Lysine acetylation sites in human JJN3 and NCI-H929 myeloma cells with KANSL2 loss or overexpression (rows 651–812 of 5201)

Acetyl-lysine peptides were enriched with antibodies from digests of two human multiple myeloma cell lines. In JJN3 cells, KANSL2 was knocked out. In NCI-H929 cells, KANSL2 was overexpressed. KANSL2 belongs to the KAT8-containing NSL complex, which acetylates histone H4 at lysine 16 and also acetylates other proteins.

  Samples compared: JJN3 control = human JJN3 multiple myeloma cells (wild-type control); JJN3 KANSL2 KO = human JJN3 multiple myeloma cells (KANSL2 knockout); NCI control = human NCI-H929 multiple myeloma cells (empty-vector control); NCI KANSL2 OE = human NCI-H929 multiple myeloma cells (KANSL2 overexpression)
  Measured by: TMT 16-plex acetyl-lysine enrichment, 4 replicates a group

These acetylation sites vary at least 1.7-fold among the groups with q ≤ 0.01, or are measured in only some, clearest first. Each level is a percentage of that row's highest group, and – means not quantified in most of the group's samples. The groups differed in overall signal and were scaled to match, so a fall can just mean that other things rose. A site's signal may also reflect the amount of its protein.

  TRABD K176 – TraB domain-containing protein [Q9H4I3] [JJN3 control = 23, JJN3 KANSL2 KO = 21, NCI control = 93, NCI KANSL2 OE = 100]
  LMNA K114 – Prelamin-A/C [P02545] [JJN3 control = 28, JJN3 KANSL2 KO = 35, NCI control = 100, NCI KANSL2 OE = 91]
  RGN K195 – Regucalcin [Q15493] [JJN3 control = 100, JJN3 KANSL2 KO = 26, NCI control = 55, NCI KANSL2 OE = 68]
  SPR K226 – Sepiapterin reductase [P35270] [JJN3 control = 31, JJN3 KANSL2 KO = 28, NCI control = 98, NCI KANSL2 OE = 100]
  NSD2 K404 – Histone-lysine N-methyltransferase NSD2 [O96028] [JJN3 control = 44, JJN3 KANSL2 KO = 26, NCI control = 93, NCI KANSL2 OE = 100]
  ATF4 K267 – Cyclic AMP-dependent transcription factor ATF-4 [P18848] [JJN3 control = 31, JJN3 KANSL2 KO = 32, NCI control = 99, NCI KANSL2 OE = 100]
  GIGYF2 K736 – GRB10-interacting GYF protein 2 [Q6Y7W6] [JJN3 control = 71, JJN3 KANSL2 KO = 100, NCI control = 33, NCI KANSL2 OE = 36]
  YWHAQ K74 – 14-3-3 protein theta [P27348] [JJN3 control = 100, JJN3 KANSL2 KO = 84, NCI control = 33, NCI KANSL2 OE = 24]
  HSPA9 K675 – Stress-70 protein, mitochondrial [P38646] [JJN3 control = 34, JJN3 KANSL2 KO = 37, NCI control = 98, NCI KANSL2 OE = 100]
  RBBP8 K526 – DNA endonuclease RBBP8 [Q99708] [JJN3 control = 100, JJN3 KANSL2 KO = 77, NCI control = 29, NCI KANSL2 OE = 27]
  SEC63 K287 – Translocation protein SEC63 homolog [Q9UGP8] [JJN3 control = 34, JJN3 KANSL2 KO = 26, NCI control = 100, NCI KANSL2 OE = 97]
  KMT2A K1147 – Histone-lysine N-methyltransferase 2A [Q03164] [JJN3 control = 77, JJN3 KANSL2 KO = 100, NCI control = 27, NCI KANSL2 OE = 30]
  MLH1 K461 – DNA mismatch repair protein Mlh1 [P40692] [JJN3 control = 100, JJN3 KANSL2 KO = 80, NCI control = 31, NCI KANSL2 OE = 36]
  VIM K294 – Vimentin [P08670] [JJN3 control = 33, JJN3 KANSL2 KO = 40, NCI control = 100, NCI KANSL2 OE = 77]
  LMNA K97 – Prelamin-A/C [P02545] [JJN3 control = 29, JJN3 KANSL2 KO = 43, NCI control = 100, NCI KANSL2 OE = 97]
  SLC25A5/SLC25A6 K268 – ADP/ATP translocase 2 [P05141] [JJN3 control = 38, JJN3 KANSL2 KO = 31, NCI control = 100, NCI KANSL2 OE = 98]
  EHD1 K213 – EH domain-containing protein 1 [Q9H4M9] [JJN3 control = 26, JJN3 KANSL2 KO = 17, NCI control = 100, NCI KANSL2 OE = 76]
  C1orf198 K220 – Uncharacterized protein C1orf198 [Q9H425] [JJN3 control = 29, JJN3 KANSL2 KO = 28, NCI control = 78, NCI KANSL2 OE = 100]
  THRAP3 K756 – Thyroid hormone receptor-associated protein 3 [Q9Y2W1] [JJN3 control = 63, JJN3 KANSL2 KO = 100, NCI control = 26, NCI KANSL2 OE = 19]
  WDR1 K223 – WD repeat-containing protein 1 [O75083] [JJN3 control = 27, JJN3 KANSL2 KO = 23, NCI control = 100, NCI KANSL2 OE = 91]
  HP1BP3 K517 – Heterochromatin protein 1-binding protein 3 [Q5SSJ5] [JJN3 control = 100, JJN3 KANSL2 KO = 67, NCI control = 41, NCI KANSL2 OE = 27]
  AKR1C8 K78 – Aldo-keto reductase family 1 member C8 [Q5T2L2] [JJN3 control = 100, JJN3 KANSL2 KO = 26, NCI control = 53, NCI KANSL2 OE = 59]
  RPL7 K156 – Large ribosomal subunit protein uL30 [P18124] [JJN3 control = 22, JJN3 KANSL2 KO = 15, NCI control = 87, NCI KANSL2 OE = 100]
  CFDP1 K230 – Craniofacial development protein 1 [Q9UEE9] [JJN3 control = 100, JJN3 KANSL2 KO = 73, NCI control = 37, NCI KANSL2 OE = 31]
  MYB K445 – Transcriptional activator Myb [P10242] [JJN3 control = 63, JJN3 KANSL2 KO = 100, NCI control = 28, NCI KANSL2 OE = 34]
  SPCS2 K65 – Signal peptidase complex subunit 2 [Q15005] [JJN3 control = 14, JJN3 KANSL2 KO = 17, NCI control = 100, NCI KANSL2 OE = 93]
  RPL18 K99 – 60S ribosomal protein L18 [Q07020] [JJN3 control = 29, JJN3 KANSL2 KO = 23, NCI control = 94, NCI KANSL2 OE = 100]
  BAZ1A K1396 – Bromodomain adjacent to zinc finger domain protein 1A [Q9NRL2] [JJN3 control = 100, JJN3 KANSL2 KO = 77, NCI control = 30, NCI KANSL2 OE = 27]
  HSP90AA1/HSP90AB1/HSP90AB2P K69 – Heat shock protein HSP 90-alpha [P07900] [JJN3 control = 32, JJN3 KANSL2 KO = 16, NCI control = 91, NCI KANSL2 OE = 100]
  TMPO K334 – Lamina-associated polypeptide 2, isoform alpha [P42166] [JJN3 control = 22, JJN3 KANSL2 KO = 20, NCI control = 100, NCI KANSL2 OE = 91]
  GRPEL2 K142 – GrpE protein homolog 2, mitochondrial [Q8TAA5] [JJN3 control = 50, JJN3 KANSL2 KO = 26, NCI control = 71, NCI KANSL2 OE = 100]
  CD74 K201 – HLA class II histocompatibility antigen gamma chain [P04233] [JJN3 control = 91, JJN3 KANSL2 KO = 100, NCI control = 21, NCI KANSL2 OE = 19]
  GANAB K48 – Neutral alpha-glucosidase AB [Q14697] [JJN3 control = 22, JJN3 KANSL2 KO = 16, NCI control = 100, NCI KANSL2 OE = 87]
  CALU K79 – Calumenin [O43852] [JJN3 control = 35, JJN3 KANSL2 KO = 28, NCI control = 99, NCI KANSL2 OE = 100]
  DNAJC8 K146 – DnaJ homolog subfamily C member 8 [O75937] [JJN3 control = 91, JJN3 KANSL2 KO = 100, NCI control = 25, NCI KANSL2 OE = 26]
  FASTKD1 K785 – FAST kinase domain-containing protein 1, mitochondrial [Q53R41] [JJN3 control = 36, JJN3 KANSL2 KO = 33, NCI control = 98, NCI KANSL2 OE = 100]
  GRB2 K6 – Growth factor receptor-bound protein 2 [P62993] [JJN3 control = 97, JJN3 KANSL2 KO = 100, NCI control = 33, NCI KANSL2 OE = 39]
  MYH10 K1253 – Myosin-10 [P35580] [JJN3 control = 100, JJN3 KANSL2 KO = 18, NCI control = 63, NCI KANSL2 OE = 67]
  CAPN2 K26 – Calpain-2 catalytic subunit [P17655] [JJN3 control = 30, JJN3 KANSL2 KO = 26, NCI control = 94, NCI KANSL2 OE = 100]
  PES1 K322 – Pescadillo homolog [O00541] [JJN3 control = 30, JJN3 KANSL2 KO = 25, NCI control = 87, NCI KANSL2 OE = 100]
  GFPT1 K640 – Glutamine--fructose-6-phosphate aminotransferase [isomerizing] 1 [Q06210] [JJN3 control = 23, JJN3 KANSL2 KO = 21, NCI control = 100, NCI KANSL2 OE = 72]
  NCOA3 K687 – Nuclear receptor coactivator 3 [Q9Y6Q9] [JJN3 control = 52, JJN3 KANSL2 KO = 100, NCI control = 27, NCI KANSL2 OE = 32]
  SMARCC1 K818 – SWI/SNF complex subunit SMARCC1 [Q92922] [JJN3 control = 95, JJN3 KANSL2 KO = 100, NCI control = 35, NCI KANSL2 OE = 34]
  OAT K362 – Ornithine aminotransferase, mitochondrial [P04181] [JJN3 control = 30, JJN3 KANSL2 KO = 28, NCI control = 97, NCI KANSL2 OE = 100]
  THRAP3 K527 – Thyroid hormone receptor-associated protein 3 [Q9Y2W1] [JJN3 control = 74, JJN3 KANSL2 KO = 100, NCI control = 31, NCI KANSL2 OE = 28]
  ABHD11 K78 – sn-1-specific diacylglycerol lipase ABHD11 [Q8NFV4] [JJN3 control = 36, JJN3 KANSL2 KO = 33, NCI control = 100, NCI KANSL2 OE = 89]
  HMGN1 K61 – Non-histone chromosomal protein HMG-14 [P05114] [JJN3 control = 79, JJN3 KANSL2 KO = 100, NCI control = 30, NCI KANSL2 OE = 28]
  AHNAK K2652 – Neuroblast differentiation-associated protein AHNAK [Q09666] [JJN3 control = 75, JJN3 KANSL2 KO = 100, NCI control = 29, NCI KANSL2 OE = 26]
  TPD52L2 K78 – Tumor protein D54 [O43399] [JJN3 control = 10, JJN3 KANSL2 KO = 11, NCI control = 100, NCI KANSL2 OE = 77]
  RPL14 K171 – Large ribosomal subunit protein eL14 [P50914] [JJN3 control = 91, JJN3 KANSL2 KO = 100, NCI control = 32, NCI KANSL2 OE = 34]
  ADAR K757 – Double-stranded RNA-specific adenosine deaminase [P55265] [JJN3 control = 31, JJN3 KANSL2 KO = 28, NCI control = 84, NCI KANSL2 OE = 100]
  ALDH1L2 K689 – Mitochondrial 10-formyltetrahydrofolate dehydrogenase [Q3SY69] [JJN3 control = 23, JJN3 KANSL2 KO = 23, NCI control = 100, NCI KANSL2 OE = 78]
  APOL2 K193 – Apolipoprotein L2 [Q9BQE5] [JJN3 control = 100, JJN3 KANSL2 KO = 77, NCI control = 29, NCI KANSL2 OE = 26]
  TMEM109 K215 – Voltage-gated monoatomic cation channel TMEM109 [Q9BVC6] [JJN3 control = 36, JJN3 KANSL2 KO = 26, NCI control = 100, NCI KANSL2 OE = 98]
  CALU K98 – Calumenin [O43852] [JJN3 control = 28, JJN3 KANSL2 KO = 29, NCI control = 100, NCI KANSL2 OE = 93]
  PCCB K99 – Propionyl-CoA carboxylase beta chain, mitochondrial [P05166] [JJN3 control = 100, JJN3 KANSL2 KO = 91, NCI control = 39, NCI KANSL2 OE = 31]
  ALDH4A1 K93 – Delta-1-pyrroline-5-carboxylate dehydrogenase, mitochondrial [P30038] [JJN3 control = 24, JJN3 KANSL2 KO = 17, NCI control = 99, NCI KANSL2 OE = 100]
  ZMIZ2 K701 – Zinc finger MIZ domain-containing protein 2 [Q8NF64] [JJN3 control = 53, JJN3 KANSL2 KO = 100, NCI control = 23, NCI KANSL2 OE = 23]
  BTF3L4 K44 – Transcription factor BTF3 [Q96K17] [JJN3 control = 20, JJN3 KANSL2 KO = 27, NCI control = 100, NCI KANSL2 OE = 92]
  LBR K186 – Delta(14)-sterol reductase LBR [Q14739] [JJN3 control = 34, JJN3 KANSL2 KO = 23, NCI control = 87, NCI KANSL2 OE = 100]
  MEF2D K511 – Myocyte-specific enhancer factor 2D [Q14814] [JJN3 control = 27, JJN3 KANSL2 KO = 32, NCI control = 90, NCI KANSL2 OE = 100]
  GRXCR2 K11 – Glutaredoxin domain-containing cysteine-rich protein 2 [A6NFK2] [JJN3 control = 100, JJN3 KANSL2 KO = 76, NCI control = 23, NCI KANSL2 OE = 29]
  PDLIM2 K282 – PDZ and LIM domain protein 2 [Q96JY6] [JJN3 control = 100, JJN3 KANSL2 KO = 49, NCI control = 29, NCI KANSL2 OE = 30]
  HSPA8 K531 – Heat shock cognate 71 kDa protein [P11142] [JJN3 control = 22, JJN3 KANSL2 KO = 22, NCI control = 97, NCI KANSL2 OE = 100]
  PM20D2 K288 – Xaa-Arg dipeptidase [Q8IYS1] [JJN3 control = 26, JJN3 KANSL2 KO = 32, NCI control = 100, NCI KANSL2 OE = 87]
  MCRS1 K68 – Microspherule protein 1 [Q96EZ8] [JJN3 control = 100, JJN3 KANSL2 KO = 47, NCI control = 35, NCI KANSL2 OE = 29]
  TIMM13 K45 – Mitochondrial import inner membrane translocase subunit Tim13 [Q9Y5L4] [JJN3 control = 33, JJN3 KANSL2 KO = 36, NCI control = 90, NCI KANSL2 OE = 100]
  GLS K197 – Glutaminase kidney isoform, mitochondrial [O94925] [JJN3 control = 30, JJN3 KANSL2 KO = 36, NCI control = 100, NCI KANSL2 OE = 94]
  NCOR2 K1574 – Nuclear receptor corepressor 2 [C9J7T7] [JJN3 control = 79, JJN3 KANSL2 KO = 100, NCI control = 38, NCI KANSL2 OE = 29]
  SLC7A6OS K28 – Probable RNA polymerase II nuclear localization protein SLC7A6OS [Q96CW6] [JJN3 control = 96, JJN3 KANSL2 KO = 100, NCI control = 37, NCI KANSL2 OE = 33]
  PRKCSH K155 – Glucosidase 2 subunit beta [P14314] [JJN3 control = 19, JJN3 KANSL2 KO = 20, NCI control = 100, NCI KANSL2 OE = 66]
  MLLT6 K1084 – Protein AF-17 [P55198] [JJN3 control = 100, JJN3 KANSL2 KO = 99, NCI control = 29, NCI KANSL2 OE = 28]
  SSR2 K27 – Translocon-associated protein subunit beta [P43308] [JJN3 control = 29, JJN3 KANSL2 KO = 23, NCI control = 100, NCI KANSL2 OE = 98]
  HMGCR K666 – 3-hydroxy-3-methylglutaryl-coenzyme A reductase [P04035] [JJN3 control = 25, JJN3 KANSL2 KO = 29, NCI control = 43, NCI KANSL2 OE = 100]
  PUS3 K50 – tRNA pseudouridine(38/39) synthase [Q9BZE2] [JJN3 control = 65, JJN3 KANSL2 KO = 100, NCI control = 24, NCI KANSL2 OE = 31]
  PGK1 K11 – Phosphoglycerate kinase 1 [P00558] [JJN3 control = 29, JJN3 KANSL2 KO = 26, NCI control = 100, NCI KANSL2 OE = 79]
  PDHB K336 – Pyruvate dehydrogenase E1 component subunit beta, mitochondrial [P11177] [JJN3 control = 89, JJN3 KANSL2 KO = 100, NCI control = 33, NCI KANSL2 OE = 17]
  SSB K229 – Lupus La protein [P05455] [JJN3 control = 29, JJN3 KANSL2 KO = 26, NCI control = 100, NCI KANSL2 OE = 94]
  PSMB2 K29 – Proteasome subunit beta type-2 [P49721] [JJN3 control = 29, JJN3 KANSL2 KO = 35, NCI control = 94, NCI KANSL2 OE = 100]
  ATXN7 K705 – Ataxin-7 [O15265] [JJN3 control = 100, JJN3 KANSL2 KO = 88, NCI control = 22, NCI KANSL2 OE = 31]
  NSD2 K198 – Histone-lysine N-methyltransferase NSD2 [O96028] [JJN3 control = 100, JJN3 KANSL2 KO = 83, NCI control = 32, NCI KANSL2 OE = 31]
  LLPH K67 – Protein LLP homolog [Q9BRT6] [JJN3 control = 22, JJN3 KANSL2 KO = 24, NCI control = 100, NCI KANSL2 OE = 91]
  FH K221 – Fumarate hydratase, mitochondrial [P07954] [JJN3 control = 32, JJN3 KANSL2 KO = 22, NCI control = 95, NCI KANSL2 OE = 100]
  AHNAK K2945 – Neuroblast differentiation-associated protein AHNAK [Q09666] [JJN3 control = 87, JJN3 KANSL2 KO = 100, NCI control = 34, NCI KANSL2 OE = 32]
  ASH2L K312 – Set1/Ash2 histone methyltransferase complex subunit ASH2 [Q9UBL3] [JJN3 control = 73, JJN3 KANSL2 KO = 100, NCI control = 34, NCI KANSL2 OE = 33]
  HCLS1 K123 – Hematopoietic lineage cell-specific protein [P14317] [JJN3 control = 100, JJN3 KANSL2 KO = 65, NCI control = 23, NCI KANSL2 OE = 24]
  TOMM70 K199 – Mitochondrial import receptor subunit TOM70 [O94826] [JJN3 control = 42, JJN3 KANSL2 KO = 30, NCI control = 84, NCI KANSL2 OE = 100]
  PRKD2 K705 – Serine/threonine-protein kinase D2 [Q9BZL6] [JJN3 control = 32, JJN3 KANSL2 KO = 31, NCI control = 100, NCI KANSL2 OE = 99]
  SEMA4A K727 – Semaphorin-4A [Q9H3S1] [JJN3 control = 32, JJN3 KANSL2 KO = 24, NCI control = 100, NCI KANSL2 OE = 80]
  ZMYM2 K104 – Zinc finger MYM-type protein 2 [Q9UBW7] [JJN3 control = 78, JJN3 KANSL2 KO = 100, NCI control = 25, NCI KANSL2 OE = 32]
  MTDH K479 – Protein LYRIC [Q86UE4] [JJN3 control = 29, JJN3 KANSL2 KO = 31, NCI control = 100, NCI KANSL2 OE = 82]
  DNAJC1 K462 – DnaJ homolog subfamily C member 1 [Q96KC8] [JJN3 control = 20, JJN3 KANSL2 KO = 21, NCI control = 100, NCI KANSL2 OE = 96]
  VIM K282 – Vimentin [P08670] [JJN3 control = 29, JJN3 KANSL2 KO = 27, NCI control = 100, NCI KANSL2 OE = 75]
  ECI1 K288 – Enoyl-CoA delta isomerase 1, mitochondrial [P42126] [JJN3 control = 91, JJN3 KANSL2 KO = 100, NCI control = 36, NCI KANSL2 OE = 32]
  H2BC1 K22 – Histone H2B type 1-A [Q96A08] [JJN3 control = 26, JJN3 KANSL2 KO = 29, NCI control = 74, NCI KANSL2 OE = 100]
  DLAT K362 – Dihydrolipoyllysine-residue acetyltransferase component of pyruvate dehydrogenase complex, mitochondrial [P10515] [JJN3 control = 80, JJN3 KANSL2 KO = 26, NCI control = 84, NCI KANSL2 OE = 100]
  SFPQ K502 – Splicing factor, proline- and glutamine-rich [P23246] [JJN3 control = 31, JJN3 KANSL2 KO = 24, NCI control = 100, NCI KANSL2 OE = 94]
  NUCKS1 K35 – Nuclear ubiquitous casein and cyclin-dependent kinase substrate 1 [Q9H1E3] [JJN3 control = 100, JJN3 KANSL2 KO = 86, NCI control = 29, NCI KANSL2 OE = 30]
  SLC25A3 K99 – Solute carrier family 25 member 3 [Q00325] [JJN3 control = 30, JJN3 KANSL2 KO = 34, NCI control = 90, NCI KANSL2 OE = 100]
  DDX23 K333 – Probable ATP-dependent RNA helicase DDX23 [Q9BUQ8] [JJN3 control = 21, JJN3 KANSL2 KO = 21, NCI control = 100, NCI KANSL2 OE = 94]
  AHNAK K1177 – Neuroblast differentiation-associated protein AHNAK [Q09666] [JJN3 control = 86, JJN3 KANSL2 KO = 100, NCI control = 32, NCI KANSL2 OE = 33]
  CCNB1 K73 – G2/mitotic-specific cyclin-B1 [P14635] [JJN3 control = 27, JJN3 KANSL2 KO = 25, NCI control = 100, NCI KANSL2 OE = 90]
  RPL22 K84 – Large ribosomal subunit protein eL22 [P35268] [JJN3 control = 22, JJN3 KANSL2 KO = 15, NCI control = 72, NCI KANSL2 OE = 100]
  TPT1 K97 – Translationally-controlled tumor protein [P13693] [JJN3 control = 78, JJN3 KANSL2 KO = 100, NCI control = 26, NCI KANSL2 OE = 29]
  LMAN1 K96 – Protein ERGIC-53 [P49257] [JJN3 control = 30, JJN3 KANSL2 KO = 30, NCI control = 97, NCI KANSL2 OE = 100]
  SPCS3 K121 – Signal peptidase complex subunit 3 [P61009] [JJN3 control = 29, JJN3 KANSL2 KO = 33, NCI control = 100, NCI KANSL2 OE = 88]
  CAND1 K1156 – Cullin-associated NEDD8-dissociated protein 1 [Q86VP6] [JJN3 control = 21, JJN3 KANSL2 KO = 20, NCI control = 97, NCI KANSL2 OE = 100]
  ERCC5-201 K952 – DNA repair protein complementing XP-G cells [A0A090HNM7] [JJN3 control = 100, JJN3 KANSL2 KO = 93, NCI control = 32, NCI KANSL2 OE = 32]
  SLC25A5/SLC25A6 K96 – ADP/ATP translocase 2 [P05141] [JJN3 control = 32, JJN3 KANSL2 KO = 32, NCI control = 74, NCI KANSL2 OE = 100]
  DUT K251 – Deoxyuridine 5'-triphosphate nucleotidohydrolase, mitochondrial [P33316] [JJN3 control = 87, JJN3 KANSL2 KO = 100, NCI control = 33, NCI KANSL2 OE = 38]
  UNK K669 – RING finger protein unkempt homolog [Q9C0B0] [JJN3 control = 87, JJN3 KANSL2 KO = 100, NCI control = 35, NCI KANSL2 OE = 33]
  HMGN1 K95 – Non-histone chromosomal protein HMG-14 [P05114] [JJN3 control = 100, JJN3 KANSL2 KO = 65, NCI control = 34, NCI KANSL2 OE = 30]
  GSR K401 – Glutathione reductase, mitochondrial [P00390] [JJN3 control = 37, JJN3 KANSL2 KO = 35, NCI control = 100, NCI KANSL2 OE = 96]
  NSMCE2 K125 – E3 SUMO-protein ligase NSE2 [Q96MF7] [JJN3 control = 100, JJN3 KANSL2 KO = 91, NCI control = 37, NCI KANSL2 OE = 32]
  OGFOD3 K10 – 2-oxoglutarate and iron-dependent oxygenase domain-containing protein 3 [Q6PK18] [JJN3 control = 100, JJN3 KANSL2 KO = 86, NCI control = 15, NCI KANSL2 OE = 12]
  MARCKS K87 – Myristoylated alanine-rich C-kinase substrate [P29966] [JJN3 control = 19, JJN3 KANSL2 KO = –, NCI control = 100, NCI KANSL2 OE = 87]
  MAP4 K283 – Microtubule-associated protein 4 [P27816] [JJN3 control = 100, JJN3 KANSL2 KO = 78, NCI control = 33, NCI KANSL2 OE = 34]
  BTF3 K67 – Transcription factor BTF3 [P20290] [JJN3 control = 90, JJN3 KANSL2 KO = 100, NCI control = 24, NCI KANSL2 OE = 32]
  HSPA9 K671 – Stress-70 protein, mitochondrial [P38646] [JJN3 control = 25, JJN3 KANSL2 KO = 29, NCI control = 92, NCI KANSL2 OE = 100]
  C6orf203 K138 – Mitochondrial transcription rescue factor 1 [A0A0D9SEI0] [JJN3 control = 31, JJN3 KANSL2 KO = 26, NCI control = 71, NCI KANSL2 OE = 100]
  EIF2S2 K79 – Eukaryotic translation initiation factor 2 subunit 2 [P20042] [JJN3 control = 24, JJN3 KANSL2 KO = 21, NCI control = 94, NCI KANSL2 OE = 100]
  HSPA5 K596 – Endoplasmic reticulum chaperone BiP [P11021] [JJN3 control = 22, JJN3 KANSL2 KO = 26, NCI control = 100, NCI KANSL2 OE = 71]
  TXNDC5 K118 – Thioredoxin domain-containing protein 5 [Q8NBS9] [JJN3 control = 18, JJN3 KANSL2 KO = 18, NCI control = 100, NCI KANSL2 OE = 76]
  KGD4 K83 – Alpha-ketoglutarate dehydrogenase component 4 [P82909] [JJN3 control = 100, JJN3 KANSL2 KO = 28, NCI control = 77, NCI KANSL2 OE = 86]
  AIFM1 K244 – Apoptosis-inducing factor 1, mitochondrial [O95831] [JJN3 control = 33, JJN3 KANSL2 KO = 29, NCI control = 100, NCI KANSL2 OE = 93]
  FABP5 K61 – Fatty acid-binding protein 5 [Q01469] [JJN3 control = 85, JJN3 KANSL2 KO = 100, NCI control = 31, NCI KANSL2 OE = 30]
  PEX11B K72 – Peroxisomal membrane protein 11B [O96011] [JJN3 control = 54, JJN3 KANSL2 KO = 28, NCI control = 98, NCI KANSL2 OE = 100]
  ALDH1L2 K57 – Mitochondrial 10-formyltetrahydrofolate dehydrogenase [Q3SY69] [JJN3 control = 33, JJN3 KANSL2 KO = 33, NCI control = 100, NCI KANSL2 OE = 92]
  SCAF4 K1072 – SR-related and CTD-associated factor 4 [O95104] [JJN3 control = 57, JJN3 KANSL2 KO = 100, NCI control = 23, NCI KANSL2 OE = 22]
  SLC25A5 K105 – ADP/ATP translocase 2 [P05141] [JJN3 control = 32, JJN3 KANSL2 KO = 31, NCI control = 86, NCI KANSL2 OE = 100]
  CLPB K541 – Mitochondrial disaggregase [Q9H078] [JJN3 control = 35, JJN3 KANSL2 KO = 26, NCI control = 70, NCI KANSL2 OE = 100]
  AGFG1 K194 – Arf-GAP domain and FG repeat-containing protein 1 [P52594] [JJN3 control = 87, JJN3 KANSL2 KO = 100, NCI control = 31, NCI KANSL2 OE = 29]
  CTTN K309 – Src substrate cortactin [Q14247] [JJN3 control = 32, JJN3 KANSL2 KO = 28, NCI control = 86, NCI KANSL2 OE = 100]
  HADHB K188 – Trifunctional enzyme subunit beta, mitochondrial [P55084] [JJN3 control = 89, JJN3 KANSL2 KO = 100, NCI control = 34, NCI KANSL2 OE = 33]
  SMCHD1 K1374 – Structural maintenance of chromosomes flexible hinge domain-containing protein 1 [A6NHR9] [JJN3 control = 38, JJN3 KANSL2 KO = 30, NCI control = 74, NCI KANSL2 OE = 100]
  AHNAK K3356 – Neuroblast differentiation-associated protein AHNAK [Q09666] [JJN3 control = 83, JJN3 KANSL2 KO = 100, NCI control = 32, NCI KANSL2 OE = 29]
  YY1 K203 – Transcriptional repressor protein YY1 [P25490] [JJN3 control = 89, JJN3 KANSL2 KO = 100, NCI control = 27, NCI KANSL2 OE = 36]
  DNAJC7 K306 – DnaJ homolog subfamily C member 7 [Q99615] [JJN3 control = 100, JJN3 KANSL2 KO = 92, NCI control = 35, NCI KANSL2 OE = 37]
  RPL7 K53 – Large ribosomal subunit protein uL30 [P18124] [JJN3 control = 28, JJN3 KANSL2 KO = 21, NCI control = 78, NCI KANSL2 OE = 100]
  FRG1 K179 – Protein FRG1 [Q14331] [JJN3 control = 37, JJN3 KANSL2 KO = 16, NCI control = 99, NCI KANSL2 OE = 100]
  RRBP1 K270 – Ribosome-binding protein 1 [Q9P2E9] [JJN3 control = 62, JJN3 KANSL2 KO = 100, NCI control = 48, NCI KANSL2 OE = 28]
  NFIL3 K406 – Nuclear factor interleukin-3-regulated protein [Q16649] [JJN3 control = 100, JJN3 KANSL2 KO = 88, NCI control = 33, NCI KANSL2 OE = 35]
  TIMM44 K415 – Mitochondrial import inner membrane translocase subunit TIM44 [O43615] [JJN3 control = 28, JJN3 KANSL2 KO = 40, NCI control = 96, NCI KANSL2 OE = 100]
  POP1 K161 – Ribonucleases P/MRP protein subunit POP1 [Q99575] [JJN3 control = 99, JJN3 KANSL2 KO = 100, NCI control = 33, NCI KANSL2 OE = 46]
  LMNA K171 – Prelamin-A/C [P02545] [JJN3 control = 33, JJN3 KANSL2 KO = 37, NCI control = 100, NCI KANSL2 OE = 89]
  LAP3 K118 – Cytosol aminopeptidase [P28838] [JJN3 control = 36, JJN3 KANSL2 KO = 25, NCI control = 100, NCI KANSL2 OE = 86]
  ZMPSTE24 K259 – CAAX prenyl protease 1 homolog [O75844] [JJN3 control = 33, JJN3 KANSL2 KO = 25, NCI control = 84, NCI KANSL2 OE = 100]
  CALR K62 – Calreticulin [P27797] [JJN3 control = 25, JJN3 KANSL2 KO = 21, NCI control = 100, NCI KANSL2 OE = 93]
  THEMIS2 K562 – Protein THEMIS2 [Q5TEJ8] [JJN3 control = 30, JJN3 KANSL2 KO = 27, NCI control = 100, NCI KANSL2 OE = 91]
  SP110 K366 – Sp110 nuclear body protein [Q9HB58] [JJN3 control = 100, JJN3 KANSL2 KO = 80, NCI control = 29, NCI KANSL2 OE = 32]
  DDX10 K35 – Probable ATP-dependent RNA helicase DDX10 [Q13206] [JJN3 control = 90, JJN3 KANSL2 KO = 100, NCI control = 28, NCI KANSL2 OE = 32]
  NOSIP K294 – Nitric oxide synthase-interacting protein [Q9Y314] [JJN3 control = 80, JJN3 KANSL2 KO = 100, NCI control = 33, NCI KANSL2 OE = 42]
  NSUN2 K586 – RNA cytosine C(5)-methyltransferase NSUN2 [Q08J23] [JJN3 control = 99, JJN3 KANSL2 KO = 100, NCI control = 32, NCI KANSL2 OE = 33]
  UBE2J1 K17 – Ubiquitin-conjugating enzyme E2 J1 [Q9Y385] [JJN3 control = 28, JJN3 KANSL2 KO = 32, NCI control = 96, NCI KANSL2 OE = 100]
  DNAJA3 K335 – DnaJ homolog subfamily A member 3, mitochondrial [Q96EY1] [JJN3 control = 35, JJN3 KANSL2 KO = 32, NCI control = 94, NCI KANSL2 OE = 100]
  ARHGEF18 K650 – Rho guanine nucleotide exchange factor 18 [Q6ZSZ5] [JJN3 control = 35, JJN3 KANSL2 KO = 27, NCI control = 100, NCI KANSL2 OE = 97]
  TMCO1 K91 – Calcium load-activated calcium channel [Q9UM00] [JJN3 control = 16, JJN3 KANSL2 KO = 28, NCI control = 92, NCI KANSL2 OE = 100]
  MED1 K994 – Mediator of RNA polymerase II transcription subunit 1 [Q15648] [JJN3 control = 83, JJN3 KANSL2 KO = 100, NCI control = 35, NCI KANSL2 OE = 32]
  GNL3L K502 – Guanine nucleotide-binding protein-like 3-like protein [Q9NVN8] [JJN3 control = 55, JJN3 KANSL2 KO = 100, NCI control = 29, NCI KANSL2 OE = 38]
  GABARAP K13 – Gamma-aminobutyric acid receptor-associated protein [O95166] [JJN3 control = 40, JJN3 KANSL2 KO = 28, NCI control = 100, NCI KANSL2 OE = 93]
  TRIM33 K953 – E3 ubiquitin-protein ligase TRIM33 [Q9UPN9] [JJN3 control = 79, JJN3 KANSL2 KO = 100, NCI control = 31, NCI KANSL2 OE = 28]
  KMT2A K1235 – Histone-lysine N-methyltransferase 2A [Q03164] [JJN3 control = 87, JJN3 KANSL2 KO = 100, NCI control = 32, NCI KANSL2 OE = 32]